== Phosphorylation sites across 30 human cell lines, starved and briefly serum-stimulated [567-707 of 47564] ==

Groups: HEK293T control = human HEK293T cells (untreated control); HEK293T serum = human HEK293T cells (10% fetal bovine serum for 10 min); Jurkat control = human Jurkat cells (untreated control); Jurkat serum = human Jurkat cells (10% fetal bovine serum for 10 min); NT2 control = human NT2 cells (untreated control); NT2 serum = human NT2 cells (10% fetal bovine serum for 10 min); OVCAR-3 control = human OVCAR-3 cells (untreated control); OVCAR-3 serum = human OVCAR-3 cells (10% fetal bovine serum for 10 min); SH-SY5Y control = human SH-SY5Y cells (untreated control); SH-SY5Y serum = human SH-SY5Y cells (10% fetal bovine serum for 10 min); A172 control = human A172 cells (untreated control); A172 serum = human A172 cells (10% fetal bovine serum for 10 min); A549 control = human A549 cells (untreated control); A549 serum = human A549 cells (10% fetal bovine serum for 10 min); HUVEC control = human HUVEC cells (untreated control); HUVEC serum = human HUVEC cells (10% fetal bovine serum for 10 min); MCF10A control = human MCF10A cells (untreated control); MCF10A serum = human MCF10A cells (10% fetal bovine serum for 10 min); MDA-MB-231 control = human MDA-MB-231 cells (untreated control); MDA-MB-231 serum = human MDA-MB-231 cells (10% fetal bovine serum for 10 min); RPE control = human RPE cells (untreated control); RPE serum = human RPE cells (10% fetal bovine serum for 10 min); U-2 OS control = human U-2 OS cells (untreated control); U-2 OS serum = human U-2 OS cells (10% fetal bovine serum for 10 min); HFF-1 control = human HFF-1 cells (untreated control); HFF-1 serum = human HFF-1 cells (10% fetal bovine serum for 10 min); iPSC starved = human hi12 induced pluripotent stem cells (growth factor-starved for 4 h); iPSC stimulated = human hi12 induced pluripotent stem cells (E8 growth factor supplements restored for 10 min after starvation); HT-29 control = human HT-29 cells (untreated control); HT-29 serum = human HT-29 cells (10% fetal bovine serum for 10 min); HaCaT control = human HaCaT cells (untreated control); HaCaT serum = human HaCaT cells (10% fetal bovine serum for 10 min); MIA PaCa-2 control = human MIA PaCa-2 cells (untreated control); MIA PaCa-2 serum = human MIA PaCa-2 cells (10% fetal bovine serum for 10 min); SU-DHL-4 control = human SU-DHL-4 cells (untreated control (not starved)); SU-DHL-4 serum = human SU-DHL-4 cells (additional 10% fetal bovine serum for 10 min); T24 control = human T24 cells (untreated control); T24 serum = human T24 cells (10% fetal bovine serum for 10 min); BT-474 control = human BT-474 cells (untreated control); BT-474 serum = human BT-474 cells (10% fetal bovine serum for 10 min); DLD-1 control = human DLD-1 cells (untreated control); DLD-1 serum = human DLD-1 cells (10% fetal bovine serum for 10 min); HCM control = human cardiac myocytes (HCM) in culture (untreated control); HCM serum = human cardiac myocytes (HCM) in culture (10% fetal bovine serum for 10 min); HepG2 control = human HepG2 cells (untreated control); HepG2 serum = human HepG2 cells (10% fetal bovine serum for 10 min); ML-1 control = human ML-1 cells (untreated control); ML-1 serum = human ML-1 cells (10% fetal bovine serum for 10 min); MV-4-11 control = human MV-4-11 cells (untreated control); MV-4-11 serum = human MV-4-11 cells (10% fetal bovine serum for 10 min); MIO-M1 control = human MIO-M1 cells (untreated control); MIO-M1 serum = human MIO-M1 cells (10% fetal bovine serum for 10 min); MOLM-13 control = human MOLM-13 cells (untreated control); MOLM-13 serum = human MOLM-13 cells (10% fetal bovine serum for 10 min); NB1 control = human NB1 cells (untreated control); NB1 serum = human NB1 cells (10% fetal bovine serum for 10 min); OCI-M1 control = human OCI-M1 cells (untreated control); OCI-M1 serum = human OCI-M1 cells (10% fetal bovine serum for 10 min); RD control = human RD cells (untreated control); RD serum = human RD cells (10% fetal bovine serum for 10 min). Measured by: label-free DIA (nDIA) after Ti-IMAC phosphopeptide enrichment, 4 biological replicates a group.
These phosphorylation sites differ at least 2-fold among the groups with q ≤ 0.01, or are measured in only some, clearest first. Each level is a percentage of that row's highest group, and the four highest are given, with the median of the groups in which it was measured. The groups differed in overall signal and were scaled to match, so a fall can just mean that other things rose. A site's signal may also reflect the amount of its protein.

DENND3 S472 (DENN domain-containing protein 3) [A2RUS2] | HUVEC control (100), MV-4-11 serum (94), HFF-1 serum (86), MV-4-11 control (81), median of 60 (5)
CASKIN2 S358 (Caskin-2) [Q8WXE0] | OVCAR-3 control (100), ML-1 serum (75), OVCAR-3 serum (53), A549 serum (51), median of 54 (5)
CTTN T401 (Src substrate cortactin) [Q14247] | HFF-1 control (100), HT-29 control (80), HT-29 serum (70), RPE control (68), median of 60 (23)
NHSL2 T686 (NHS-like protein 2) [Q5HYW2] | ML-1 control (100), HCM control (90), NB1 control (68), ML-1 serum (63), median of 30 (16)
RTN4 S121 (Reticulon-4) [Q9NQC3] | HCM serum (100), HCM control (58), HUVEC control (31), NB1 serum (31), median of 58 (6)
NAV1 S648 (Neuron navigator 1) [Q8NEY1] | RPE serum (100), MCF10A control (100), MCF10A serum (80), HCM control (74), median of 46 (22)
TCOF1 T914 (Treacle protein) [Q13428] | HaCaT control (100), HaCaT serum (65), T24 control (44), HEK293T control (41), median of 58 (9)
MCAM S606 (Cell surface glycoprotein MUC18) [P43121] | HUVEC control (100), HUVEC serum (81), MDA-MB-231 serum (7), MIO-M1 serum (7), median of 28 (<1)
DNMT1 S154 (DNA (cytosine-5)-methyltransferase 1) [P26358] | SU-DHL-4 control (100), T24 control (84), SU-DHL-4 serum (73), OVCAR-3 control (64), median of 48 (3)
SYNPO S854 (Synaptopodin) [Q8N3V7] | ML-1 control (100), HFF-1 control (93), HUVEC control (65), U-2 OS control (61), median of 40 (4)
FBLIM1 T51 (Filamin-binding LIM protein 1) [Q8WUP2] | HFF-1 serum (100), HUVEC serum (97), HUVEC control (51), RPE serum (46), median of 40 (2)
TMSB10 T34 (Thymosin beta-10) [P63313] | HCM control (100), HCM serum (51), HFF-1 control (11), MIO-M1 serum (9), median of 26 (1)
ITGB4 S1474 (Integrin beta-4) [P16144] | MCF10A control (100), HT-29 control (90), HaCaT control (89), HT-29 serum (87), median of 38 (15)
SGTB S297 (Small glutamine-rich tetratricopeptide repeat-containing protein beta) [Q96EQ0] | T24 serum (100), MIA PaCa-2 serum (95), MIA PaCa-2 control (49), HaCaT serum (38), median of 26 (2)
RPS6KB1 S447 (Ribosomal protein S6 kinase beta-1) [P23443] | BT-474 serum (100), NB1 serum (56), ML-1 serum (45), U-2 OS serum (44), median of 60 (11)
AKT2 S474 (RAC-beta serine/threonine-protein kinase) [P31751] | A172 serum (100), A549 serum (88), BT-474 control (75), OVCAR-3 serum (70), median of 48 (8)
SIPA1 S67 (Signal-induced proliferation-associated protein 1) [Q96FS4] | HUVEC control (100), SU-DHL-4 control (77), SU-DHL-4 serum (50), MV-4-11 serum (41), median of 56 (3)
ZNF462 S1747 (Zinc finger protein 462) [Q96JM2] | iPSC stimulated (100), iPSC starved (97), NT2 serum (51), NT2 control (47), median of 42 (9)
ALPL S110 (Alkaline phosphatase, tissue-nonspecific isozyme) [P05186] | HCM control (100), NT2 serum (45), HCM serum (42), NT2 control (31), median of 18 (4)
EML4 S94 (Echinoderm microtubule-associated protein-like 4) [Q9HC35] | HepG2 serum (100), HepG2 control (83), NB1 serum (16), HT-29 serum (13), median of 42 (2)
GTSE1 S295 (G2 and S phase-expressed protein 1) [Q9NYZ3] | MCF10A control (100), MCF10A serum (32), OVCAR-3 serum (<1), ML-1 serum (<1), median of 28 (<1)
MAP2 S1640 (Microtubule-associated protein 2) [P11137] | RD serum (100), RD control (83), NB1 control (44), NB1 serum (40), median of 26 (2)
MAP1A S1264 (Microtubule-associated protein 1A) [P78559] | A172 serum (100), A172 control (95), U-2 OS control (77), RD serum (69), median of 32 (17)
POLD3 S307 (DNA polymerase delta subunit 3) [Q15054] | HaCaT control (100), HaCaT serum (94), SU-DHL-4 serum (92), SU-DHL-4 control (85), median of 42 (<1)
BCOR S571 (BCL-6 corepressor) [Q6W2J9] | HEK293T control (100), SH-SY5Y serum (53), HEK293T serum (43), MV-4-11 serum (42), median of 52 (6)
PLEKHA6 S808 (Pleckstrin homology domain-containing family A member 6) [Q9Y2H5] | HT-29 serum (100), HT-29 control (71), SH-SY5Y control (64), MCF10A serum (52), median of 46 (11)
TBC1D4 S666 (TBC1 domain family member 4) [O60343] | HepG2 serum (100), OCI-M1 serum (93), MIO-M1 control (89), OCI-M1 control (88), median of 60 (32)
ZC3H18 S83 (Zinc finger CCCH domain-containing protein 18) [Q86VM9] | MIA PaCa-2 control (100), MIA PaCa-2 serum (94), SU-DHL-4 serum (71), HaCaT control (66), median of 42 (1)
ARHGEF7 S703 (Rho guanine nucleotide exchange factor 7) [Q14155] | HUVEC control (100), HFF-1 serum (92), RPE control (59), HUVEC serum (52), median of 56 (11)
PLEKHO1 S221 (Pleckstrin homology domain-containing family O member 1) [Q53GL0] | NB1 serum (100), NB1 control (83), SH-SY5Y serum (23), SH-SY5Y control (22), median of 36 (3)
ADD2 S592 (Beta-adducin) [P35612] | NT2 control (100), SU-DHL-4 serum (86), SU-DHL-4 control (85), SH-SY5Y control (84), median of 38 (2)
CNPY4 S58 (Protein canopy homolog 4) [Q8N129] | HCM control (100), HCM serum (86), HFF-1 control (52), HFF-1 serum (32), median of 30 (3)
MAP3K11 S748 (Mitogen-activated protein kinase kinase kinase 11) [Q16584] | HUVEC control (100), HUVEC serum (56), T24 control (39), MIO-M1 control (25), median of 48 (5)
PCDH7 S1011 (Protocadherin-7) [O60245] | RD control (100), RD serum (84), RPE control (63), RPE serum (47), median of 36 (10)
ACTN4 S656 (Alpha-actinin-4) [O43707] | HT-29 control (100), HT-29 serum (96), MCF10A control (66), RPE control (56), median of 48 (15)
GPRASP2 S512 (G-protein coupled receptor-associated sorting protein 2) [Q96D09] | HEK293T serum (100), HEK293T control (69), A549 control (58), iPSC stimulated (54), median of 56 (20)
FLNB Y1687 (Filamin-B) [O75369] | HUVEC control (100), HUVEC serum (89), MIA PaCa-2 serum (11), A172 control (9), median of 20 (<1)
DOCK2 S1685 (Dedicator of cytokinesis protein 2) [Q92608] | Jurkat control (100), Jurkat serum (86), MOLM-13 serum (78), OCI-M1 serum (76), median of 22 (8)
SYN1 S438 (Synapsin-1) [P17600] | NB1 serum (100), NB1 control (95), SH-SY5Y control (16), SH-SY5Y serum (15), median of 22 (<1)
BCAR1 S639 (Breast cancer anti-estrogen resistance protein 1) [P56945] | MIO-M1 control (100), MIO-M1 serum (77), NT2 control (69), T24 control (62), median of 52 (25)
SORBS2 S230 (Sorbin and SH3 domain-containing protein 2) [O94875] | HUVEC control (100), ML-1 serum (67), HUVEC serum (60), ML-1 control (53), median of 30 (<1)
AHNAK S379 (Neuroblast differentiation-associated protein AHNAK) [Q09666] | HCM control (100), HFF-1 serum (85), HFF-1 control (74), HCM serum (59), median of 46 (6)
FGFR4 S573 (Fibroblast growth factor receptor 4) [P22455] | HepG2 serum (100), HepG2 control (61), BT-474 serum (59), RD control (36), median of 34 (3)
FGD1 S135 (FYVE, RhoGEF and PH domain-containing protein 1) [P98174] | HCM serum (100), MIO-M1 serum (61), ML-1 serum (47), HCM control (46), median of 46 (7)
SCAMP4 T194 (Secretory carrier-associated membrane protein 4) [Q969E2] | HCM control (100), HCM serum (87), HFF-1 control (69), HFF-1 serum (67), median of 52 (10)
ADAM17 T735 (Disintegrin and metalloproteinase domain-containing protein 17) [P78536] | HFF-1 serum (100), HCM serum (97), HUVEC serum (80), ML-1 serum (59), median of 60 (13)
NDRG1 T328 (Protein NDRG1) [Q92597] | HCM serum (100), HCM control (83), HepG2 serum (39), HFF-1 serum (24), median of 44 (2)
SOCS6 S18 (Suppressor of cytokine signaling 6) [O14544] | MIA PaCa-2 control (100), MIA PaCa-2 serum (80), HCM serum (47), HCM control (40), median of 44 (7)
MYCBP2 S2319 (E3 ubiquitin-protein ligase MYCBP2) [O75592] | SU-DHL-4 serum (100), SU-DHL-4 control (67), MDA-MB-231 serum (10), HaCaT serum (9), median of 34 (<1)
NIFK S247 (MKI67 FHA domain-interacting nucleolar phosphoprotein) [Q9BYG3] | MIA PaCa-2 serum (100), MCF10A serum (58), MDA-MB-231 serum (44), MIA PaCa-2 control (41), median of 58 (8)
TANC1 S1564 (Protein TANC1) [Q9C0D5] | HUVEC serum (100), RD control (75), RD serum (67), NB1 control (65), median of 52 (6)
ACSL4 S447 (Long-chain-fatty-acid--CoA ligase 4) [O60488] | HepG2 serum (100), HepG2 control (75), MOLM-13 serum (18), MOLM-13 control (17), median of 54 (2)
CBS S199 (Cystathionine beta-synthase) [P35520] | NT2 serum (100), iPSC stimulated (68), NT2 control (66), HEK293T serum (53), median of 28 (5)
RGS10 S16 (Regulator of G-protein signaling 10) [O43665] | OVCAR-3 serum (100), MV-4-11 control (79), MV-4-11 serum (78), OVCAR-3 control (45), median of 54 (4)
WDR62 S1405 (WD repeat-containing protein 62) [O43379] | MDA-MB-231 control (100), U-2 OS serum (62), A172 serum (60), A172 control (60), median of 58 (7)
PAK1 T423 (Serine/threonine-protein kinase PAK 1) [Q13153] | HUVEC serum (100), HUVEC control (70), HFF-1 serum (57), ML-1 serum (38), median of 54 (8)
RRAS2 T190 (Ras-related protein R-Ras2) [P62070] | RPE control (100), MIO-M1 control (90), iPSC stimulated (78), iPSC starved (74), median of 54 (27)
TMUB1 S127 (Transmembrane and ubiquitin-like domain-containing protein 1) [Q9BVT8] | RD control (100), RD serum (79), HCM control (21), HCM serum (10), median of 24 (1)
SLC4A7 S1176 (Sodium bicarbonate cotransporter 3) [Q9Y6M7] | MIA PaCa-2 control (100), iPSC stimulated (68), MIA PaCa-2 serum (56), HUVEC serum (43), median of 58 (6)
ADD3 S650 (Gamma-adducin) [Q9UEY8] | HFF-1 control (100), HFF-1 serum (96), HCM serum (58), HCM control (58), median of 58 (8)
NFATC2 S110 (Nuclear factor of activated T-cells, cytoplasmic 2) [Q13469] | SU-DHL-4 serum (100), SU-DHL-4 control (86), HepG2 serum (47), HepG2 control (37), median of 24 (3)
ADGRL2 S1430 (Adhesion G protein-coupled receptor L2) [O95490] | SH-SY5Y control (100), SH-SY5Y serum (76), NT2 control (68), HCM control (58), median of 44 (15)
JPH1 S216 (Junctophilin-1) [Q9HDC5] | DLD-1 control (100), DLD-1 serum (99), iPSC starved (61), HEK293T control (60), median of 36 (12)
PITPNC1 S299 (Cytoplasmic phosphatidylinositol transfer protein 1) [Q9UKF7] | MCF10A control (100), SH-SY5Y control (95), SH-SY5Y serum (78), MCF10A serum (77), median of 46 (13)
NFIB S295 (Nuclear factor 1 B-type) [O00712] | HUVEC control (100), HUVEC serum (95), MCF10A control (82), MCF10A serum (82), median of 42 (21)
LRBA S1231 (Lipopolysaccharide-responsive and beige-like anchor protein) [P50851] | HT-29 serum (100), HT-29 control (94), BT-474 serum (78), BT-474 control (74), median of 48 (11)
AGFG1 Y327 (Arf-GAP domain and FG repeat-containing protein 1) [P52594] | HFF-1 serum (100), HFF-1 control (82), SU-DHL-4 serum (61), SU-DHL-4 control (61), median of 58 (7)
SMARCA2 S698 (SWI/SNF-related matrix-associated actin-dependent regulator of chromatin subfamily A member 2) [P51531] | MOLM-13 serum (100), MOLM-13 control (89), SU-DHL-4 control (73), SU-DHL-4 serum (59), median of 26 (8)
MEX3D S514 (RNA-binding protein MEX3D) [Q86XN8] | NT2 control (100), RD control (80), RD serum (70), A172 control (63), median of 56 (8)
TNS1 S1032 (Tensin-1) [Q9HBL0] | HCM control (100), HFF-1 control (97), RPE control (72), HUVEC control (70), median of 44 (6)
RGCC S97 (Regulator of cell cycle RGCC) [Q9H4X1] | HFF-1 serum (100), HFF-1 control (35), OVCAR-3 serum (12), HUVEC serum (8), median of 38 (1)
TNC S72 (Tenascin) [P24821] | MIO-M1 control (100), HCM control (90), MIO-M1 serum (89), HFF-1 control (70), median of 38 (<1)
VCL T604 (Vinculin) [P18206] | iPSC stimulated (100), iPSC starved (90), RPE serum (67), RPE control (64), median of 54 (14)
ARID3A S362 (AT-rich interactive domain-containing protein 3A) [Q99856] | HepG2 serum (100), HepG2 control (81), MOLM-13 control (15), MOLM-13 serum (13), median of 46 (2)
ABR S72 (Active breakpoint cluster region-related protein) [Q12979] | SU-DHL-4 control (100), SU-DHL-4 serum (87), MV-4-11 serum (42), MV-4-11 control (31), median of 22 (3)
LSR S467 (Lipolysis-stimulated lipoprotein receptor) [Q86X29] | OVCAR-3 serum (100), iPSC stimulated (70), DLD-1 serum (69), OVCAR-3 control (54), median of 34 (11)
RB1CC1 S644 (RB1-inducible coiled-coil protein 1) [Q8TDY2] | HFF-1 control (100), RPE control (99), ML-1 control (75), RPE serum (67), median of 34 (26)
DMTN S105 (Dematin) [Q08495] | OCI-M1 serum (100), HepG2 serum (96), A549 serum (94), MCF10A serum (58), median of 50 (6)
TSC2 S1449 (Tuberin) [P49815] | HFF-1 control (100), A172 control (57), RPE control (53), A172 serum (51), median of 58 (22)
PTPN21 Y569 (Tyrosine-protein phosphatase non-receptor type 21) [Q16825] | SH-SY5Y serum (100), U-2 OS control (89), RPE control (83), HFF-1 serum (78), median of 40 (13)
ACIN1 S478 (Apoptotic chromatin condensation inducer in the nucleus) [Q9UKV3] | HT-29 control (100), HT-29 serum (93), A549 control (86), RPE control (86), median of 52 (44)
DOCK5 S1834 (Dedicator of cytokinesis protein 5) [Q9H7D0] | HFF-1 serum (100), MCF10A control (91), MCF10A serum (79), NB1 serum (69), median of 54 (19)
MAST4 S1397 (Microtubule-associated serine/threonine-protein kinase 4) [O15021] | MCF10A control (100), MCF10A serum (50), RPE control (45), HUVEC control (34), median of 46 (2)
SSX2IP S540 (Afadin- and alpha-actinin-binding protein) [Q9Y2D8] | OCI-M1 control (100), OCI-M1 serum (72), Jurkat control (16), Jurkat serum (13), median of 16 (3)
MAP7D1 S442 (MAP7 domain-containing protein 1) [Q3KQU3] | MIO-M1 serum (100), HCM control (77), ML-1 serum (54), RPE serum (51), median of 54 (7)
FAM83H S411 (Protein FAM83H) [Q6ZRV2] | HaCaT control (100), HaCaT serum (63), BT-474 control (26), HT-29 control (26), median of 30 (5)
DLGAP5 S618 (Disks large-associated protein 5) [Q15398] | OVCAR-3 control (100), Jurkat serum (85), OVCAR-3 serum (70), Jurkat control (70), median of 44 (13)
CRYBG1 T933 (Beta/gamma crystallin domain-containing protein 1) [Q9Y4K1] | MCF10A control (100), MCF10A serum (94), HaCaT serum (45), HaCaT control (44), median of 44 (9)
ETV6 S203 (Transcription factor ETV6) [P41212] | MV-4-11 serum (100), MV-4-11 control (87), NB1 serum (40), MOLM-13 control (38), median of 48 (10)
CSNK1E S343 (Casein kinase I isoform epsilon) [P49674] | HUVEC control (100), HFF-1 control (97), HFF-1 serum (53), HUVEC serum (48), median of 36 (11)
CARMIL2 S1246 (Capping protein, Arp2/3 and myosin-I linker protein 2) [Q6F5E8] | NB1 control (100), NB1 serum (87), SU-DHL-4 control (70), Jurkat control (68), median of 40 (11)
MAP4K4 S855 (Mitogen-activated protein kinase kinase kinase kinase 4) [O95819] | HCM serum (100), HCM control (68), HepG2 serum (55), HepG2 control (54), median of 46 (14)
VAMP5 S41 (Vesicle-associated membrane protein 5) [O95183] | HFF-1 control (100), HCM control (54), HFF-1 serum (45), RPE control (38), median of 30 (11)
SVIL S549 (Supervillin) [O95425] | HFF-1 control (100), HCM control (89), RPE control (73), HFF-1 serum (59), median of 36 (5)
SLC39A3 Y147 (Zinc transporter ZIP3) [Q9BRY0] | MV-4-11 serum (100), MV-4-11 control (99), MOLM-13 control (27), MOLM-13 serum (23), median of 22 (8)
ANTXR1 S563 (Anthrax toxin receptor 1) [Q9H6X2] | HFF-1 serum (100), HFF-1 control (97), RPE serum (73), RPE control (46), median of 32 (3)
TFEB S122 (Transcription factor EB) [P19484] | SU-DHL-4 serum (100), SU-DHL-4 control (83), HT-29 control (16), HT-29 serum (13), median of 48 (2)
HNRNPA1 S142 (Heterogeneous nuclear ribonucleoprotein A1) [P09651] | SU-DHL-4 control (100), SU-DHL-4 serum (80), OCI-M1 serum (37), OCI-M1 control (35), median of 60 (1)
GRB10 S428 (Growth factor receptor-bound protein 10) [Q13322] | HUVEC serum (100), HUVEC control (90), RD control (68), MIO-M1 control (65), median of 54 (14)
TNKS1BP1 S1029 (182 kDa tankyrase-1-binding protein) [Q9C0C2] | MCF10A serum (100), HaCaT serum (75), HFF-1 serum (53), T24 serum (41), median of 56 (13)
PFN1 S77 (Profilin-1) [P07737] | SU-DHL-4 serum (100), SU-DHL-4 control (89), HUVEC control (33), iPSC stimulated (27), median of 48 (1)
DLG5 S1000 (Disks large homolog 5) [Q8TDM6] | RPE control (100), RPE serum (50), ML-1 control (47), MCF10A control (47), median of 54 (14)
WDR44 S162 (WD repeat-containing protein 44) [Q5JSH3] | HFF-1 control (100), MCF10A control (66), HFF-1 serum (59), HUVEC control (50), median of 58 (18)
CDK18 S98 (Cyclin-dependent kinase 18) [Q07002] | MCF10A control (100), A172 serum (88), MCF10A serum (87), ML-1 serum (72), median of 56 (6)
MAP1A S1218 (Microtubule-associated protein 1A) [P78559] | A172 control (100), A172 serum (97), HFF-1 control (86), HFF-1 serum (78), median of 46 (14)
NFATC4 S311 (Nuclear factor of activated T-cells, cytoplasmic 4) [Q14934] | HFF-1 serum (100), HFF-1 control (92), HCM serum (43), HCM control (41), median of 38 (10)
LARP4B S664 (La-related protein 4B) [Q92615] | MDA-MB-231 control (100), MDA-MB-231 serum (88), HaCaT serum (62), OCI-M1 serum (57), median of 52 (23)
PKP3 S115 (Plakophilin-3) [Q9Y446] | HaCaT control (100), HaCaT serum (42), DLD-1 control (32), MCF10A control (24), median of 24 (11)
DENND4C S1623 (DENN domain-containing protein 4C) [Q5VZ89] | HCM serum (100), NB1 serum (92), NB1 control (85), HCM control (73), median of 56 (13)
MAP7 S183 (Ensconsin) [Q14244] | HT-29 serum (100), HT-29 control (92), DLD-1 control (67), DLD-1 serum (61), median of 52 (4)
NHSL3 S145 (NHS-like protein 3) [Q9P206] | MCF10A control (100), MCF10A serum (86), HaCaT serum (62), HT-29 control (57), median of 52 (12)
UBA5 S45 (Ubiquitin-like modifier-activating enzyme 5) [Q9GZZ9] | HCM serum (100), HFF-1 serum (77), HaCaT serum (46), HCM control (21), median of 50 (3)
DNMT3B S136 (DNA (cytosine-5)-methyltransferase 3B) [Q9UBC3] | iPSC stimulated (100), iPSC starved (95), NT2 serum (29), NT2 control (29), median of 36 (<1)
LIMA1 S617 (LIM domain and actin-binding protein 1) [Q9UHB6] | HFF-1 serum (100), HFF-1 control (82), HaCaT serum (60), MIO-M1 serum (57), median of 60 (8)
RGS14 S288 (Regulator of G-protein signaling 14) [O43566] | SU-DHL-4 control (100), SU-DHL-4 serum (88), Jurkat control (74), Jurkat serum (40), median of 32 (7)
PALM2AKAP2 S383 (PALM2-AKAP2 fusion protein) [Q9Y2D5] | HFF-1 serum (100), HCM serum (57), HCM control (46), HUVEC control (45), median of 60 (11)
PRAG1 S782 (Inactive tyrosine-protein kinase PRAG1) [Q86YV5] | MV-4-11 serum (100), MV-4-11 control (95), MOLM-13 serum (86), MOLM-13 control (83), median of 56 (13)
SPECC1 S847 (Cytospin-B) [Q5M775] | RPE control (100), RPE serum (92), MIO-M1 control (65), MIO-M1 serum (60), median of 56 (16)
MYH9 S841 (Myosin-9) [P35579] | HFF-1 control (100), HUVEC control (70), RPE control (65), HFF-1 serum (64), median of 48 (4)
PSD3 S1020 (PH and SEC7 domain-containing protein 3) [Q9NYI0] | HCM control (100), HCM serum (79), RPE control (32), NB1 serum (30), median of 40 (7)
PDE3B S318 (cGMP-inhibited 3',5'-cyclic phosphodiesterase 3B) [Q13370] | MV-4-11 serum (100), MV-4-11 control (41), MOLM-13 control (25), MOLM-13 serum (21), median of 30 (<1)
PROSER2 S312 (Proline and serine-rich protein 2) [Q86WR7] | MCF10A control (100), MDA-MB-231 control (93), MDA-MB-231 serum (89), DLD-1 control (77), median of 56 (22)
MAP1B S1797 (Microtubule-associated protein 1B) [P46821] | NB1 serum (100), NB1 control (87), A172 serum (86), HUVEC serum (68), median of 42 (21)
JPT2 S144 (Jupiter microtubule associated homolog 2) [Q9H910] | T24 control (100), iPSC starved (54), U-2 OS control (51), T24 serum (49), median of 54 (11)
R3HDM2 S855 (R3H domain-containing protein 2) [Q9Y2K5] | HFF-1 serum (100), HCM serum (83), HCM control (71), HEK293T control (65), median of 60 (32)
MYC S77 (Myc proto-oncogene protein) [P01106] | Jurkat control (100), Jurkat serum (88), MV-4-11 serum (61), MV-4-11 control (59), median of 48 (12)
TP53BP1 S727 (TP53-binding protein 1) [Q12888] | RPE control (100), ML-1 control (88), RPE serum (83), NT2 serum (81), median of 60 (29)
DLGAP5 S767 (Disks large-associated protein 5) [Q15398] | iPSC stimulated (100), iPSC starved (56), MDA-MB-231 serum (51), MDA-MB-231 control (39), median of 58 (5)
NEDD4L S342 (E3 ubiquitin-protein ligase NEDD4-like) [Q96PU5] | BT-474 serum (100), BT-474 control (100), HT-29 serum (40), MCF10A control (27), median of 38 (2)
ABHD16A T32 (Phosphatidylserine lipase ABHD16A) [O95870] | HCM serum (100), HFF-1 serum (85), MIO-M1 serum (58), NB1 serum (57), median of 50 (10)
TBC1D4 S754 (TBC1 domain family member 4) [O60343] | HepG2 control (100), Jurkat control (95), Jurkat serum (86), HT-29 control (78), median of 40 (6)
CCDC88A S449 (Girdin) [Q3V6T2] | HFF-1 control (100), HFF-1 serum (56), ML-1 serum (41), HUVEC serum (30), median of 50 (6)
ERBB2 S1083 (Receptor tyrosine-protein kinase erbB-2) [P04626] | BT-474 control (100), BT-474 serum (41), iPSC starved (17), NT2 serum (13), median of 42 (2)
ARHGAP17 S484 (Rho GTPase-activating protein 17) [Q68EM7] | ML-1 serum (100), HUVEC control (76), HUVEC serum (72), HFF-1 serum (71), median of 60 (14)
FAT1 S4272 (Protocadherin Fat 1) [Q14517] | DLD-1 serum (100), DLD-1 control (71), HFF-1 serum (69), HFF-1 control (47), median of 52 (8)
FAM83H S914 (Protein FAM83H) [Q6ZRV2] | HaCaT control (100), HaCaT serum (65), BT-474 control (52), BT-474 serum (51), median of 56 (7)
GPSM1 S492 (G-protein-signaling modulator 1) [Q86YR5] | A172 serum (100), HFF-1 serum (50), HUVEC serum (45), A172 control (44), median of 54 (10)
DMTN S26 (Dematin) [Q08495] | OCI-M1 serum (100), OCI-M1 control (64), HepG2 serum (57), A549 serum (43), median of 34 (8)
PKP4 S231 (Plakophilin-4) [Q99569] | HepG2 control (100), HepG2 serum (93), HT-29 control (41), HT-29 serum (34), median of 54 (5)
SEC16A S331 (Protein transport protein Sec16A) [O15027] | NB1 control (100), NB1 serum (57), HaCaT control (36), OVCAR-3 control (28), median of 58 (5)
TRIM25 T91 (E3 ubiquitin/ISG15 ligase TRIM25) [Q14258] | HCM serum (100), OVCAR-3 serum (56), OCI-M1 serum (55), OCI-M1 control (47), median of 58 (6)